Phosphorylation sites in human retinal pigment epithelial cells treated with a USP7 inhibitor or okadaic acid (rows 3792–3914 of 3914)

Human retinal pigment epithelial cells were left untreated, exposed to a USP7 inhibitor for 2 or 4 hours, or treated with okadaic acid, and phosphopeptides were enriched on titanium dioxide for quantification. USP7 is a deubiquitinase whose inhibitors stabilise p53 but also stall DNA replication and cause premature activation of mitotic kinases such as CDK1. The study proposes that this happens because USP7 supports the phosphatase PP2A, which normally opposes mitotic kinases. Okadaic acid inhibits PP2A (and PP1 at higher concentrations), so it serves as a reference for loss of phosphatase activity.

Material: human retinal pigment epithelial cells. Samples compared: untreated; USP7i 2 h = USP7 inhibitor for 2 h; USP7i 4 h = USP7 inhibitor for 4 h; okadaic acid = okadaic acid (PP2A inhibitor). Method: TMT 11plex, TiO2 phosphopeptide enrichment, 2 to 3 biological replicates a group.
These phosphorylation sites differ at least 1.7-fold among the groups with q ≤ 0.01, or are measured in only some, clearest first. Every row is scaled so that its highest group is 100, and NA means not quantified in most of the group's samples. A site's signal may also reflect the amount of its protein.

| Gene | Residue | Accession | Description | untreated | USP7i 2 h | USP7i 4 h | okadaic acid |
| --- | --- | --- | --- | --- | --- | --- | --- |
| CBLB | S521 | Q13191 | E3 ubiquitin-protein ligase CBL-B | 76 | 89 | 100 | 58 |
| UQCC1 | T73 and/or S77 and/or T78 | Q9NVA1 | Ubiquinol-cytochrome c reductase complex assembly factor 1 | 100 | 81 | 59 | 51 |
| EGFR | S995 | P00533 | Epidermal growth factor receptor | 57 | 62 | 100 | 92 |
| WRNIP1 | S91 and/or S92 | Q96S55 | ATPase WRNIP1 | 100 | 75 | 72 | 55 |
| KIAA1671 | S128 | Q9BY89 | Uncharacterized protein KIAA1671 | 54 | 78 | 100 | 85 |
| MAPRE2 | S228 | Q15555 | Microtubule-associated protein RP/EB family member 2 | 56 | 82 | 75 | 100 |
| IFIT3 | S203 | O14879 | Interferon-induced protein with tetratricopeptide repeats 3 | 100 | 71 | 57 | 84 |
| MKI67 | S3093 | P46013 | Proliferation marker protein Ki-67 | 82 | 100 | 92 | 51 |
| GBF1 | S1345 | Q92538 | Golgi-specific brefeldin A-resistance guanine nucleotide exchange factor 1 | 52 | 84 | 83 | 100 |
| ECT2 | S861 | Q9H8V3 | Protein ECT2 | 84 | 61 | 55 | 100 |
| MIDEAS | S996 | Q6PJG2 | Mitotic deacetylase-associated SANT domain protein | 69 | 56 | 71 | 100 |
| TERF2 | S365 | Q15554 | Telomeric repeat-binding factor 2 | 100 | 54 | 61 | 86 |
| LDLR | S854 | P01130 | Low-density lipoprotein receptor | 50 | 67 | 70 | 100 |
| STAU2 | S416 | Q9NUL3 | Double-stranded RNA-binding protein Staufen homolog 2 | 53 | 76 | 100 | 85 |
| EHBP1 | S964 | Q8NDI1 | EH domain-binding protein 1 | 57 | 58 | 56 | 100 |
| AP4M1 | S349 | O00189 | AP-4 complex subunit mu-1 | 56 | 67 | 100 | 80 |
| ANKRD28 | S1011 | O15084 | Serine/threonine-protein phosphatase 6 regulatory ankyrin repeat subunit A | 53 | 63 | 73 | 100 |
| RNF169 | S403 | Q8NCN4 | E3 ubiquitin-protein ligase RNF169 | 53 | 85 | 100 | 62 |
| MAP4 | T927 | P27816 | Microtubule-associated protein 4 | 61 | 52 | 71 | 100 |
| ATXN2 | T666 | Q99700 | Ataxin-2 | 79 | 71 | 57 | 100 |
| PAK4 | S173 | O96013 | Serine/threonine-protein kinase PAK 4 | 57 | 80 | 62 | 100 |
| IWS1 | S235 and/or S237 | Q96ST2 | Protein IWS1 homolog | 100 | 85 | 72 | 54 |
| ARPC3 | S174 | O15145 | Actin-related protein 2/3 complex subunit 3 | 58 | 74 | 100 | 66 |
| AHNAK | S5397 | Q09666 | Neuroblast differentiation-associated protein AHNAK | 55 | 69 | 91 | 100 |
| TRA2B | S215 | P62995 | Transformer-2 protein homolog beta | 56 | 88 | 100 | 95 |
| FCHO1 | S196 | O14526 | F-BAR domain only protein 1 | 100 | 80 | 61 | 56 |
| PAK2 | S141 | Q13177 | Serine/threonine-protein kinase PAK 2 | 69 | 52 | 51 | 100 |
| SRRM1 | S209 and/or S211 | Q8IYB3 | Serine/arginine repetitive matrix protein 1 | 100 | 62 | 49 | 64 |
| THRAP3 | S49 and/or S51 | Q9Y2W1 | Thyroid hormone receptor-associated protein 3 | 84 | 100 | 100 | 57 |
| THRAP3 | S917 | Q9Y2W1 | Thyroid hormone receptor-associated protein 3 | 58 | 62 | 100 | 54 |
| SHC3 | S402 | Q92529 | SHC-transforming protein 3 | 58 | 69 | 72 | 100 |
| ACTB/ACTG1/ACTA1/… | S60 | P60709 | Actin, cytoplasmic 1 | 73 | 81 | 100 | 57 |
| TRMT5 | T494 | Q32P41 | tRNA (guanine(37)-N(1))-methyltransferase | 57 | 100 | 91 | 88 |
| PCM1 | S991 | Q15154 | Pericentriolar material 1 protein | 53 | 61 | 53 | 100 |
| ATG9A | S18 | Q7Z3C6 | Autophagy-related protein 9A | 83 | 100 | 86 | 56 |
| CCDC6 | S417 | Q16204 | Coiled-coil domain-containing protein 6 | 74 | 57 | 59 | 100 |
| ANKRD49 | S95 | Q8WVL7 | Ankyrin repeat domain-containing protein 49 | 100 | 55 | 88 | 57 |
| DIS3 | S730 | Q9Y2L1 | Exosome complex exonuclease RRP44 | 57 | 79 | 100 | 66 |
| SVIL | T852 | O95425 | Supervillin | 63 | 71 | 100 | 51 |
| ITPRID2 | S644 | P28290 | Protein ITPRID2 | 100 | 62 | 55 | 58 |
| TUBB/TUBB4B/TUBB3/… | S115 | P07437 | Tubulin beta chain | 69 | 57 | 100 | 71 |
| CTIF | S328 | O43310 | CBP80/20-dependent translation initiation factor | 50 | 78 | 80 | 100 |
| USP47 | S1013 and/or T1015 | Q96K76 | Ubiquitin carboxyl-terminal hydrolase 47 | 100 | 82 | 51 | 66 |
| MICAL3 | S977 | Q7RTP6 | [F-actin]-monooxygenase MICAL3 | 97 | 100 | 91 | 57 |
| LARP1 | T785 | Q6PKG0 | La-related protein 1 | 57 | 74 | 67 | 100 |
| ARHGEF17 | S507 and/or S527 | Q96PE2 | Rho guanine nucleotide exchange factor 17 | 56 | 80 | 100 | 87 |
| TAB1 | S7 | Q15750 | TGF-beta-activated kinase 1 and MAP3K7-binding protein 1 | 100 | 55 | 91 | 78 |
| MED26 | S470 | O95402 | Mediator of RNA polymerase II transcription subunit 26 | 54 | 64 | 62 | 100 |
| PLPP6 | S61 | Q8IY26 | Polyisoprenoid diphosphate/phosphate phosphohydrolase PLPP6 | 85 | 59 | 53 | 100 |
| GATAD2A | T20 | Q86YP4 | Transcriptional repressor p66-alpha | 50 | 79 | 87 | 100 |
| RIPOR1 | S1205 | Q6ZS17 | Rho family-interacting cell polarization regulator 1 | 57 | 56 | 63 | 100 |
| RBM14 | S627 | Q96PK6 | RNA-binding protein 14 | 56 | 66 | 100 | 60 |
| CAST | S516 | P20810 | Calpastatin | 82 | 52 | 69 | 100 |
| MIA2 | S1144 | Q96PC5 | Melanoma inhibitory activity protein 2 | 100 | 75 | 78 | 56 |
| PLEC | T3785 | Q15149 | Plectin | 69 | 100 | 96 | 56 |
| MYO9B | S1043 | Q13459 | Unconventional myosin-IXb | 51 | 100 | 90 | 57 |
| ARHGEF17 | S79 | Q96PE2 | Rho guanine nucleotide exchange factor 17 | 53 | 85 | 100 | 59 |
| DDX20 | S677 | Q9UHI6 | Probable ATP-dependent RNA helicase DDX20 | 100 | 72 | 54 | 68 |
| UGDH | S476 | O60701 | UDP-glucose 6-dehydrogenase | 58 | 56 | 71 | 100 |
| BCL10 | S138 | O95999 | B-cell lymphoma/leukemia 10 | 97 | 100 | 57 | 70 |
| TBCC | S168 | Q15814 | Tubulin-specific chaperone C | 61 | 57 | 55 | 100 |
| MKI67 | T2268 | P46013 | Proliferation marker protein Ki-67 | 66 | 57 | 75 | 100 |
| PML | S493 | P29590 | Protein PML | 52 | 100 | 85 | 93 |
| PARVA | S62 | Q9NVD7 | Alpha-parvin | 55 | 90 | 100 | 85 |
| FLNB | S2107 | O75369 | Filamin-B | 52 | 64 | 100 | 86 |
| TNS1 | S1228 | Q9HBL0 | Tensin-1 | 55 | 65 | 100 | 79 |
| CDC42EP1 | S180 | Q00587 | Cdc42 effector protein 1 | 70 | 55 | 58 | 100 |
| UTP3 | S365 and/or S368 | Q9NQZ2 | Something about silencing protein 10 | 100 | 66 | 55 | 73 |
| TRIR | S114 | Q9BQ61 | Telomerase RNA component interacting RNase | 52 | 59 | 100 | 75 |
| BRD9 | S566 | Q9H8M2 | Bromodomain-containing protein 9 | 100 | 56 | 82 | 57 |
| RBPMS | T118 | Q93062 | RNA-binding protein with multiple splicing | 57 | 74 | 100 | 70 |
| ACSL3 | S683 | O95573 | Fatty acid CoA ligase Acsl3 | 55 | 83 | 100 | 65 |
| PAICS | T238 | P22234 | Bifunctional phosphoribosylaminoimidazole carboxylase/phosphoribosylaminoimidazole succinocarboxamide synthetase | 57 | 92 | 100 | 73 |
| MKI67 | S1098 | P46013 | Proliferation marker protein Ki-67 | 54 | 81 | 91 | 100 |
| PLEKHF1 | S227 | Q96S99 | Pleckstrin homology domain-containing family F member 1 | 100 | 66 | 54 | 66 |
| THRAP3 | S562 | Q9Y2W1 | Thyroid hormone receptor-associated protein 3 | 54 | 67 | 100 | 76 |
| ISY1 | S235 | Q9ULR0 | Pre-mRNA-splicing factor ISY1 homolog | 55 | 97 | 92 | 100 |
| RMI2 | S20 | Q96E14 | RecQ-mediated genome instability protein 2 | 73 | 76 | 100 | 54 |
| JPT1 | S87 | Q9UK76 | Jupiter microtubule associated homolog 1 | 100 | 86 | 56 | 71 |
| REPIN1 | S24 | Q9BWE0 | DNA-binding protein REPIN1 | 57 | 58 | 57 | 100 |
| VANGL2/VANGL1 | S517 and/or S520 | Q9ULK5 | Vang-like protein 2 | 100 | 68 | 61 | 55 |
| SIPA1L1 | S258 | O43166 | Signal-induced proliferation-associated 1-like protein 1 | 56 | 86 | 100 | 92 |
| NCL | T584 | P19338 | Nucleolin | 54 | 100 | 73 | 65 |
| RIN1 | S719 | Q13671 | Ras and Rab interactor 1 | 60 | 56 | 57 | 100 |
| MAP3K11 | S524 | Q16584 | Mitogen-activated protein kinase kinase kinase 11 | 62 | 61 | 57 | 100 |
| TBC1D4 | S591 | O60343 | TBC1 domain family member 4 | 56 | 100 | 86 | 72 |
| PICALM | S450 and/or S453 | Q13492 | Phosphatidylinositol-binding clathrin assembly protein | 77 | 54 | 65 | 100 |
| GTF3C4 | S19 | Q9UKN8 | General transcription factor 3C polypeptide 4 | 55 | 65 | 100 | 79 |
| MAP4K5 | S433 | Q9Y4K4 | Mitogen-activated protein kinase kinase kinase kinase 5 | 100 | 76 | 65 | 56 |
| ARFGEF2 | S277 | Q9Y6D5 | Brefeldin A-inhibited guanine nucleotide-exchange protein 2 | 100 | 77 | 58 | 94 |
| REEP4 | S202 | Q9H6H4 | Receptor expression-enhancing protein 4 | 100 | 84 | 59 | 56 |
| HAX1 | S162 | O00165 | HCLS1-associated protein X-1 | 67 | 77 | 100 | 56 |
| SBNO1 | S214 | A3KN83 | Protein strawberry notch homolog 1 | 67 | 67 | 58 | 100 |
| TAF15 | S423 | Q92804 | TATA-binding protein-associated factor 2N | 72 | 61 | 57 | 100 |
| NUCKS1 | S223 | Q9H1E3 | Nuclear ubiquitous casein and cyclin-dependent kinase substrate 1 | 100 | 77 | 55 | 60 |
| EIF4G1 | S1144 | Q04637 | Eukaryotic translation initiation factor 4 gamma 1 | 56 | 86 | 67 | 100 |
| MICAL1 | S875 and/or S876 | Q8TDZ2 | [F-actin]-monooxygenase MICAL1 | 100 | 88 | 86 | 55 |
| IQSEC2 | S393 | Q5JU85 | IQ motif and SEC7 domain-containing protein 2 | 57 | 93 | 100 | 73 |
| CTTN | T24 | Q14247 | Src substrate cortactin | 71 | 57 | 100 | 83 |
| SSH1 | S937 | Q8WYL5 | Protein phosphatase Slingshot homolog 1 | 100 | 89 | 81 | 57 |
| NFATC4 | S311 | Q14934 | Nuclear factor of activated T-cells, cytoplasmic 4 | 57 | 79 | 100 | 67 |
| USP34 | S681 | Q70CQ2 | Ubiquitin carboxyl-terminal hydrolase 34 | 83 | 56 | 62 | 100 |
| SAMD4B | S271 | Q5PRF9 | Protein Smaug homolog 2 | 100 | 85 | 57 | 56 |
| ZNF106 | T640 | Q9H2Y7 | Zinc finger protein 106 | 100 | 58 | 57 | 59 |
| MCM4 | S31 | P33991 | DNA replication licensing factor MCM4 | 79 | 82 | 57 | 100 |
| PLEKHA1 | S332 | Q9HB21 | Pleckstrin homology domain-containing family A member 1 | 56 | 68 | 77 | 100 |
| TSC2 | S1132 | P49815 | Tuberin | 100 | 85 | 71 | 56 |
| LARP1 | S847 | Q6PKG0 | La-related protein 1 | 100 | 63 | 57 | 60 |
| SCRIB | T1549 | Q14160 | Protein scribble homolog | 57 | 86 | 100 | 68 |
| SERPINB2 | S89 | P05120 | Plasminogen activator inhibitor 2 | 56 | 67 | 84 | 100 |
| CALD1 | T86 | Q05682 | Caldesmon | 57 | 55 | 62 | 100 |
| HSPB1 | S86 | P04792 | Heat shock protein beta-1 | 57 | 92 | 100 | 72 |
| ARPC5 | S2 | O15511 | Actin-related protein 2/3 complex subunit 5 | 57 | 86 | 82 | 100 |
| WDR44 | T94 | Q5JSH3 | WD repeat-containing protein 44 | 67 | 57 | 62 | 100 |
| NBN | S509 | O60934 | Nibrin | 76 | 56 | 62 | 100 |
| AHNAK | T38 | Q09666 | Neuroblast differentiation-associated protein AHNAK | 56 | 67 | 100 | 67 |
| PPP1R12A | S618 | O14974 | Protein phosphatase 1 regulatory subunit 12A | 57 | 84 | 100 | 80 |
| PML | S38 | P29590 | Protein PML | 100 | 73 | 56 | 60 |
| SPAG9 | S705 | O60271 | C-Jun-amino-terminal kinase-interacting protein 4 | 62 | 57 | 75 | 100 |
| PEAK1 | S792 | Q9H792 | Inactive tyrosine-protein kinase PEAK1 | 100 | 76 | 58 | 75 |
| ATXN2L | S678 | Q8WWM7 | Ataxin-2-like protein | 57 | 61 | 79 | 100 |
| SYAP1 | T248 | Q96A49 | Synapse-associated protein 1 | 77 | 100 | 57 | 64 |
| CDK13 | S260 | Q14004 | Cyclin-dependent kinase 13 | 57 | 100 | 96 | 74 |